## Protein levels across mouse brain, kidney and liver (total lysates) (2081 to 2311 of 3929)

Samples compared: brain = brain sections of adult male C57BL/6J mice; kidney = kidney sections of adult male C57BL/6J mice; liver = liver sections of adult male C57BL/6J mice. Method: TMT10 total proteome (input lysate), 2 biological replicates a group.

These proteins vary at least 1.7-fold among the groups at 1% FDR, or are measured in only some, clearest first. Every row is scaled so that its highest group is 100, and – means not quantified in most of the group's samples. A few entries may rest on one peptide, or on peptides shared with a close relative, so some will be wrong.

Gene	Protein id	Description	brain	kidney	liver
Cpn2	Q9DBB9	Carboxypeptidase N subunit 2	25	61	100
Sybu	Q8BHS8	Syntabulin	100	21	26
Ebp	P70245	3-beta-hydroxysteroid-Delta(8),Delta(7)-isomerase	39	31	100
Exog	E9PZS5	Nuclease EXOG, mitochondrial	100	22	23
Smcr8	Q3UMB5	Guanine nucleotide exchange protein SMCR8	100	30	36
Rab43	Q0PD10	RIKEN cDNA 1810048P08, isoform CRA_c	27	41	100
Oga	Q9EQQ9	Protein O-GlcNAcase	100	52	28
Grid2ip	Q0QWG9	Delphilin	100	24	33
Vdac1	Q60932	Non-selective voltage-gated ion channel VDAC1	89	100	30
Aspa	Q8R3P0	Aspartoacylase	63	100	29
Ptpn4	Q9WU22	Tyrosine-protein phosphatase non-receptor type 4	100	36	24
Far1	Q922J9	Fatty acyl-CoA reductase 1	29	100	19
Myof	E9Q390	Myoferlin	33	100	40
Tnfaip8	D3Z325	Tumor necrosis factor alpha-induced protein 8	24	100	26
Rpl37a	P61514	Large ribosomal subunit protein eL43	29	68	100
Rpl36a	P83882	Large ribosomal subunit protein eL42	30	47	100
Me3	Q8BMF3	NADP-dependent malic enzyme, mitochondrial	100	76	29
Rpl34	Q9D1R9	Large ribosomal subunit protein eL34	31	48	100
Tmem63c	Q8CBX0	Osmosensitive cation channel TMEM63C	100	26	28
Tinagl1	H3BJ97	Tubulointerstitial nephritis antigen-like	32	100	35
Glud1	P26443	Glutamate dehydrogenase 1, mitochondrial	35	36	100
Apol7a	B2RT54	Apolipoprotein L 7a	40	19	100
Ahnak2	E9PYB0	Protein Ahnak2	100	30	30
Pkd2	O35245	Polycystin-2	35	100	30
Eif4a1	P60843	Eukaryotic initiation factor 4A-I	32	54	100
Fmn2	Q9JL04	Formin-2	100	41	18
Zbtb20	Q8K0L9	Zinc finger and BTB domain-containing protein 20	27	100	67
Nudt3	Q9JI46	Diphosphoinositol polyphosphate phosphohydrolase 1	100	30	37
St6galnac2	P70277	Alpha-N-acetylgalactosaminide alpha-2,6-sialyltransferase 2	23	85	100
Nat14	A0A140LHW7	N-acetyltransferase 14	100	35	20
Dennd1a	Q8K382	DENN domain-containing protein 1A	32	87	100
Wdr41	Q3UDP0	WD repeat-containing protein 41	100	37	25
Lbr	Q3U9G9	Delta(14)-sterol reductase LBR	32	100	52
Rundc3a	O08576	RUN domain-containing protein 3A	100	28	25
Lap3	Q9CPY7	Cytosol aminopeptidase	31	100	92
Rpl12	P35979	Large ribosomal subunit protein uL11	31	49	100
Inpp4b	E9PVM1	Type II inositol 3,4-bisphosphate 4-phosphatase	100	39	23
Eif1a	Q4FJR7	Eif1a protein	31	69	100
Cd34	Q64314	Hematopoietic progenitor cell antigen CD34	84	100	17
Cntnap4	D3YWB9	Contactin-associated protein-like 4	100	25	34
Tmem263	Q9DAM7	Transmembrane protein 263	100	24	27
Slc15a2	E9PYQ9	Solute carrier family 15 member 2	47	100	29
Elavl2	B1AXZ0	ELAV-like protein	100	38	31
Clip2	Q9Z0H8	CAP-Gly domain-containing linker protein 2	100	43	31
Col4a2	B2RQQ8	Collagen alpha-2(IV) chain	27	100	33
Dnah2	D3Z667	Dynein heavy chain 2, axonemal	100	56	27
Igfbp7	E9Q5D9	Insulin-like growth factor-binding protein 7	28	100	29
Pccb	Q99MN9	Propionyl-CoA carboxylase beta chain, mitochondrial	32	100	64
Rimbp2	A0A0G2JFB0	RIMS-binding protein 2	100	28	14
Spcs3	Q6ZWQ7	Signal peptidase complex subunit 3	19	17	100
Oplah	Q8K010	5-oxoprolinase	33	100	92
Frs2	Q8C180	Fibroblast growth factor receptor substrate 2	100	30	23
Gucy1b1	O54865	Guanylate cyclase soluble subunit beta-1	100	32	33
Aldoart1	A6ZI46	Fructose-bisphosphate aldolase	22	100	96
Sik3	Q6P4S6	Serine/threonine-protein kinase SIK3	100	33	34
Nav1	Q8CH77	Neuron navigator 1	100	32	27
Tmem120a	Q8C1E7	Transmembrane protein 120A	26	100	79
Ccdc85a	E0CX32	Coiled-coil domain-containing protein 85A	100	51	21
Dhrs1	Q99L04	Dehydrogenase/reductase SDR family member 1	32	57	100
Man2b2	O54782	Epididymis-specific alpha-mannosidase	27	38	100
Lrrc8c	Q8R502	Volume-regulated anion channel subunit LRRC8C	23	100	70
Cyp3a44	Q9EQW4	Cytochrome P450, CYP3A	19	32	100
Ahcyl2	Q68FL4	Putative adenosylhomocysteinase 3	84	100	34
Nipsnap3b	Q9CQE1	Protein NipSnap homolog 3B	31	49	100
Actr1b	Q8R5C5	Beta-centractin	100	52	33
Hecw2	Q6I6G8	E3 ubiquitin-protein ligase HECW2	100	50	25
Pdcd4	Q61823	Programmed cell death protein 4	33	53	100
Kcnd2	Q9Z0V2	A-type voltage-gated potassium channel KCND2	100	34	38
Ppp2r5b	Q6PD28	Serine/threonine-protein phosphatase 2A 56 kDa regulatory subunit beta isoform	100	29	23
Rps10	P63325	Small ribosomal subunit protein eS10	32	60	100
Mgat2	Q921V5	Alpha-1,6-mannosyl-glycoprotein 2-beta-N-acetylglucosaminyltransferase	22	71	100
Lrfn1	Q2WF71	Leucine-rich repeat and fibronectin type III domain-containing protein 1	100	25	32
Taok3	Q8BYC6	Serine/threonine-protein kinase TAO3	31	35	100
Sh3kbp1	Q8R550	SH3 domain-containing kinase-binding protein 1	100	44	27
Stab1	G3X973	Stabilin 1, isoform CRA_a	27	36	100
Tceal3	A2AEC2	Transcription elongation factor A protein-like 3	100	27	24
Wdr44	Q6NVE8	WD repeat-containing protein 44	100	43	35
Bpnt1	D3Z0E6	3'(2'),5'-bisphosphate nucleotidase 1	35	100	41
Aifm3	Q3TY86	Apoptosis-inducing factor 3	100	42	32
Mark3	Q03141	MAP/microtubule affinity-regulating kinase 3	100	46	29
Srm	Q543H0	Spermidine synthase	92	35	100
Serping1	P97290	Plasma protease C1 inhibitor	32	66	100
Eef1a1	P10126	Elongation factor 1-alpha 1	27	71	100
Ak3	Q9WTP7	GTP:AMP phosphotransferase AK3, mitochondrial	33	78	100
Cltc	Q5SXR6	Clathrin heavy chain	100	44	34
Eefsec	Q9JHW4	Selenocysteine-specific elongation factor	33	55	100
Pex5l	F8SLQ1	PEX5-related protein	100	20	28
Gmpr	Q9DCZ1	GMP reductase 1	70	100	34
Pnp	P23492	Purine nucleoside phosphorylase	32	62	100
Fkbp9	Q9Z247	Peptidyl-prolyl cis-trans isomerase FKBP9	32	100	42
Apod	P51910	Apolipoprotein D	100	29	43
Ksr2	Q3UVC0	Kinase suppressor of Ras 2	100	33	26
Col15a1	A2AJY2	Collagen alpha-1(XV) chain	28	100	28
Rbpms	Q9WVB0	RNA-binding protein with multiple splicing	25	75	100
Reep5	G3X8R0	Receptor expression-enhancing protein	100	80	26
Nt5m	Q8VCE6	5'(3')-deoxyribonucleotidase, mitochondrial	100	24	54
Fntb	D3YWJ4	Protein farnesyltransferase subunit beta	100	69	25
Prdx1	P35700	Peroxiredoxin-1	34	70	100
Cd63	P41731	CD63 antigen	59	100	26
Sqle	P52019	Squalene monooxygenase	22	53	100
Hras	Q61411	GTPase HRas	100	47	32
Arhgap33	A0A140LHW2	Rho GTPase-activating protein 33	100	24	25
Srp72	F8VQC1	Signal recognition particle subunit SRP72	32	46	100
Dync1h1	Q9JHU4	Cytoplasmic dynein 1 heavy chain 1	100	50	34
Gabarapl2	P60521	Gamma-aminobutyric acid receptor-associated protein-like 2	100	55	27
Cacnb2	C7IVS7	Calcium channel voltage-dependent beta 2 subunit	100	29	19
Sfxn4	D6RHK7	Sideroflexin-4	100	36	22
Ces1c	P23953	Carboxylesterase 1C	29	69	100
Tsc22d1	D3Z0V7	TSC22 domain family protein 1	100	38	27
Pla2g4c	Q64GA5	Cytosolic phospholipase A2 gamma	100	23	33
Sema4a	Q62178	Semaphorin-4A	100	33	41
Osbpl8	B9EJ86	Oxysterol-binding protein-related protein 8	46	100	31
Sec23b	Q9D662	Protein transport protein Sec23B	34	88	100
Esd	H3BJL6	S-formylglutathione hydrolase	32	98	100
Kctd8	Q50H33	BTB/POZ domain-containing protein KCTD8	100	22	30
Timm17a	D3Z1K5	Mitochondrial import inner membrane translocase subunit Tim17-A	30	100	31
Mov10	D3YVL0	Putative helicase MOV-10	34	51	100
Rpl7a	P12970	Large ribosomal subunit protein eL8	32	47	100
Ddhd1	E9QQ38	Phospholipase DDHD1	100	31	43
Hycc2	Q8C729	Hyccin 2	100	48	30
Gsdme	Q9Z2D3	Gasdermin-E	100	59	29
Acss3	Q14DH7	Acyl-CoA synthetase short-chain family member 3, mitochondrial	31	100	95
Fga	E9PV24	Fibrinogen alpha chain	24	69	100
Gm20547	B8JJN0	Protein Gm20547	33	83	100
B4galnt1	Q09200	Beta-1,4 N-acetylgalactosaminyltransferase 1	48	22	100
Pak5	Q8C015	Serine/threonine-protein kinase PAK 5	100	28	23
Gpd1	E0CXN5	Glycerol-3-phosphate dehydrogenase	32	75	100
Palm3	A2TJV2	Paralemmin-3	42	100	22
Pard6b	Q9JK83	Partitioning defective 6 homolog beta	27	100	44
Rnf214	Q8BFU3	RING finger protein 214	100	27	27
Avl9	Q80U56	Late secretory pathway protein AVL9 homolog	100	35	32
Fabp5	Q05816	Fatty acid-binding protein 5	100	34	69
Htatip2	Q3U816	Oxidoreductase HTATIP2	31	86	100
Osbpl3	D3YTT6	Oxysterol-binding protein	35	100	31
Rdx	P26043	Radixin	31	83	100
Mctp1	E9PV86	Multiple C2 and transmembrane domain-containing protein 1	100	26	35
Pon2	Q62086	Serum paraoxonase/arylesterase 2	44	30	100
Slc4a2	A0A0R4J101	Anion exchange protein	63	100	31
Vcam1	P29533	Vascular cell adhesion protein 1	100	45	31
Slc30a7	Q9JKN1	Zinc transporter 7	30	65	100
Hmga1	P17095	High mobility group protein HMG-I/HMG-Y	28	100	52
Ppp2r2a	Q3TT94	Serine/threonine-protein phosphatase 2A 55 kDa regulatory subunit B	100	37	31
Dync1i1	D3Z0M6	Cytoplasmic dynein 1 intermediate chain 1	100	33	27
Prex1	Q69ZK0	Phosphatidylinositol 3,4,5-trisphosphate-dependent Rac exchanger 1 protein	100	33	42
Srp68	Q8BMA6	Signal recognition particle subunit SRP68	35	48	100
Dnajc3	Q3UFV9	DnaJ (Hsp40) homolog, subfamily C, member 3	28	38	100
Nat8l	A0A0R4J0R4	N-acetylaspartate synthetase	100	20	15
Rasgrp1	G3UYC3	RAS guanyl-releasing protein 1	100	27	20
Aars1	Q8BGQ7	Alanine--tRNA ligase, cytoplasmic	79	35	100
Grpel1	Q99LP6	GrpE protein homolog 1, mitochondrial	33	74	100
Tlcd2	Q8VC26	TLC domain-containing protein 2	24	28	100
Rps16	A4FUS1	40S ribosomal protein S16	32	55	100
Atp6ap1	Q3TWN7	ATPase, H+ transporting, lysosomal accessory protein	100	50	33
Llgl1	A0A0R4J0S4	Lethal(2) giant larvae protein homolog 1	100	33	35
Atp1b3	P97370	Sodium/potassium-transporting ATPase subunit beta-3	100	33	39
Pcyt2	A2ABY3	Ethanolamine-phosphate cytidylyltransferase	44	33	100
Dcaf11	Q91VU6	DDB1- and CUL4-associated factor 11	29	37	100
Ywhaz	P63101	14-3-3 protein zeta/delta	100	34	26
Fry	E9Q8I9	Protein furry homolog	100	41	29
Ddc	O88533	Aromatic-L-amino-acid decarboxylase	34	53	100
Copb1	Q9JIF7	Coatomer subunit beta	35	65	100
Lurap1l	Q8K2P1	Leucine rich adaptor protein 1-like	25	33	100
Acss2	A2AQN4	Acetyl-coenzyme A synthetase, cytoplasmic	33	94	100
Rpl28	P41105	Large ribosomal subunit protein eL28	32	60	100
Scrn2	Q8VCA8	Secernin-2	34	100	76
Srgap2	Q91Z67	SLIT-ROBO Rho GTPase-activating protein 2	100	37	35
G6pc3	Q6NSQ9	Glucose-6-phosphatase 3	100	96	30
Gpat4	Q8K2C8	Glycerol-3-phosphate acyltransferase 4	46	27	100
Samhd1	Q60710	Deoxynucleoside triphosphate triphosphohydrolase SAMHD1	31	58	100
Lin7a	Q8JZS0	Protein lin-7 homolog A	100	36	38
Dhrs4	Q99LB2	Dehydrogenase/reductase SDR family member 4	24	100	52
Cdh18	E9Q941	Protein Cdh18	100	20	36
Trappc9	Q3U0M1	Trafficking protein particle complex subunit 9	100	52	34
Msmo1	Q9CRA4	Methylsterol monooxygenase 1	43	28	100
Ces2b	Q6PDB7	Carboxylic ester hydrolase	17	100	77
Edil3	O35474	EGF-like repeat and discoidin I-like domain-containing protein 3	100	26	25
Glo1	A5GZX3	Lactoylglutathione lyase	39	29	100
Ccdc88a	Q5SNZ0	Girdin	100	42	35
Lama2	Q60675	Laminin subunit alpha-2	100	58	34
Rpl9	P51410	Large ribosomal subunit protein uL6	34	57	100
Zadh2	Q14AZ9	Zinc binding alcohol dehydrogenase, domain containing 2	35	100	85
Sarm1	Q6PDS3	NAD(+) hydrolase SARM1	100	24	28
Nhsl3	A2A7S8	NHS-like protein 3	33	100	66
Lactb	B2RWI2	Lactamase, beta	32	98	100
Csn2	A0A0G2JE86	Beta-casein	100	31	32
Kank2	Q8BX02	KN motif and ankyrin repeat domain-containing protein 2	35	100	93
Gde1	Q9JL56	Glycerophosphodiester phosphodiesterase 1	100	51	35
Rab9b	Q3KNA5	RAB9B, member RAS oncogene family	100	26	30
Endod1	Q8C522	Endonuclease domain-containing 1 protein	100	41	32
Slc25a16	D3YVC9	Graves disease carrier protein homolog	34	100	82
Mrc2	A2AAA9	C-type mannose receptor 2	26	100	30
Rabep1	O35551	Rab GTPase-binding effector protein 1	100	34	48
Prodh	Q9WU79	Proline dehydrogenase 1, mitochondrial	36	83	100
Tmem135	Q9CYV5	Transmembrane protein 135	34	74	100
Mlf2	Q3UNV7	Myeloid leukemia factor 2	100	26	24
Cavin1	O54724	Caveolae-associated protein 1	53	100	36
Cacng8	F7CZ64	Voltage-dependent calcium channel gamma subunit	93	32	100
Lmtk3	A0A0R4J0W7	Serine/threonine-protein kinase LMTK3	100	33	38
Abcb1a	P21447	ATP-dependent translocase ABCB1	100	41	37
Rdh16	O54909	Retinol dehydrogenase 16	28	100	78
Serbp1	Q9CY58	SERPINE1 mRNA-binding protein 1	36	71	100
Rptor	A2ACM0	Regulatory-associated protein of mTOR	100	36	44
H3f3a	F8WI35	Histone H3	33	100	56
Arhgef7	Q9ES28	Rho guanine nucleotide exchange factor 7	100	53	35
Acad8	A0A0R4J0P1	Acyl-Coenzyme A dehydrogenase family, member 8	36	100	77
Pgm1	Q9D0F9	Phosphoglucomutase-1	42	35	100
Smpd2	O70572	Sphingomyelin phosphodiesterase 2	34	100	60
Eif4g1	E9PVC5	Eukaryotic translation initiation factor 4 gamma 1	34	42	100
Gnpat	P98192	Dihydroxyacetone phosphate acyltransferase	36	100	45
Ehd2	Q8BH64	EH domain-containing protein 2	30	100	27
Porcn	Q9JJJ7	Protein-serine O-palmitoleoyltransferase porcupine	100	31	28
Hmbs	P22907	Porphobilinogen deaminase	32	52	100
Pkp4	Q68FH0	Plakophilin-4	100	75	35
Dctn2	Q3TPZ5	Dynactin 2	100	47	34
Epb41	A2A841	Protein 4.1	33	100	63
Rgs20	E9Q720	Regulator of G-protein-signaling 20	100	22	17
Pcdh1	F7BJK1	Protein Pcdh1	100	35	50
Raph1	F2Z3U3	Protein Raph1	63	32	100
Elmo3	Q8BYZ7	Engulfment and cell motility protein 3	23	82	100
Bst2	Q8R2Q8	Bone marrow stromal antigen 2	24	62	100
Hibch	Q8QZS1	3-hydroxyisobutyryl-CoA hydrolase, mitochondrial	35	71	100
Shpk	Q9D5J6	Sedoheptulokinase	22	35	100
Rab8b	P61028	Ras-related protein Rab-8B	100	45	35
Ralgapa2	A0A0A0MQD7	Ral GTPase-activating protein subunit alpha-2	30	100	57
Mrtfb	G3X8R8	Megakaryoblastic leukemia 2 isoform 3	34	100	74
Rps6ka5	Q8C050	Ribosomal protein S6 kinase alpha-5	100	31	32
Nat8f5	Q9QXS8	Probable N-acetyltransferase family 8 member 5	23	89	100
Parp12	Q8BZ20	Protein mono-ADP-ribosyltransferase PARP12	33	49	100
Dnajb11	Q99KV1	DnaJ homolog subfamily B member 11	35	47	100
Lipc	P27656	Hepatic triacylglycerol lipase	26	46	100
Tmlhe	Q91ZE0	Trimethyllysine dioxygenase, mitochondrial	24	100	69